## Liver proteome of male mice after 16 weeks on a fast food-mimicking diet at 22 °C or 30 °C

Male mice were fed a low-fat control diet at standard housing temperature (22 °C), or a fast food-mimicking diet (FFMD) at either 22 °C or thermoneutral 30 °C, for 16 weeks before their livers were collected. FFMD is high in fat, sugar and cholesterol and is designed to reproduce human-like steatohepatitis. Thermoneutral housing removes the cold stress of standard vivarium temperatures, which lowers energy expenditure and is thought to speed up diet-induced liver disease.

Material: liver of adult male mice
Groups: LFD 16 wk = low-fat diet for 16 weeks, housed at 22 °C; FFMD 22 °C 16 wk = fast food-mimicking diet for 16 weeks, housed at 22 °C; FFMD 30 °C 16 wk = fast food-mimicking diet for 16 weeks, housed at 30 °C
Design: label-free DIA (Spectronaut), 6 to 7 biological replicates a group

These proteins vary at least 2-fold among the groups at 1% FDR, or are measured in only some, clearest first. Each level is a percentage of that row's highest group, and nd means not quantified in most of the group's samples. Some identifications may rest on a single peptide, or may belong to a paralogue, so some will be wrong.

Gene name	LFD 16 wk	FFMD 22 °C 16 wk	FFMD 30 °C 16 wk
Plin4	10	47	100
Fdps	47	28	100
Lgals3	23	63	100
Ugt1a2	25	19	100
Cyp4a14	71	15	100
Rap2b	18	65	100
Vnn1	28	62	100
Acaa1b	23	50	100
Cnrip1	100	28	35
Stk10	23	100	91
Oxct1	32	80	100
Evl	27	63	100
Rdh16	28	47	100
Ncf1	26	100	82
Acacb	44	40	100
Capg	35	96	100
Acly	52	42	100
Scd1	35	67	100
Hk3	38	100	95
Dio1	100	76	39
Itgb2	38	71	100
Uap1l1	34	61	100
Cd36	36	72	100
Crat	39	52	100
Elovl5	36	51	100
Lpcat2	33	95	100
Fcer1g	42	80	100
Cd44	36	78	100
Slc38a3	100	47	38
Iqgap1	45	88	100
Aldh3a2	42	82	100
Fasn	45	42	100
Kctd12	42	85	100
Abcc3	41	71	100
Kifap3	100	60	38
Amdhd2	40	67	100
Acot1	45	70	100
C1qc	42	72	100
Soat1	42	86	100
Acaa1a	41	68	100
Aadat	100	81	41
Lsp1	39	87	100
Cyp2c70	100	79	43
Cd5l	45	79	100
Rac2	48	91	100
Pla2g6	41	60	100
Mafg	42	52	100
Plin2	71	49	100
C1qa	44	86	100
Niban1	46	86	100
Got1	100	65	49
Prkca	42	65	100
Fabp7	48	100	87
Pkm	48	84	100
Pctp	47	57	100
Ermp1	45	63	100
Rtn4	48	70	100
Acaca	47	47	100
Nsdhl	52	50	100
Itgal	47	99	100
Dhcr24	47	60	100
Dhcr7	65	50	100

Enzymes of de novo lipogenesis (ATP-citrate synthase, acetyl-CoA carboxylases 1 and 2, stearoyl-CoA desaturase 1, ELOVL5) and the lipid-droplet protein perilipin-4 peak in FFMD livers from mice kept at 30 °C. Myeloid-cell proteins such as integrin beta-2, Fc receptor gamma, CD5L, galectin-3 and macrophage-capping protein rise in both FFMD groups, consistent with inflammatory infiltration. Type I iodothyronine deiodinase is highest in control livers and lowest in FFMD livers at 30 °C.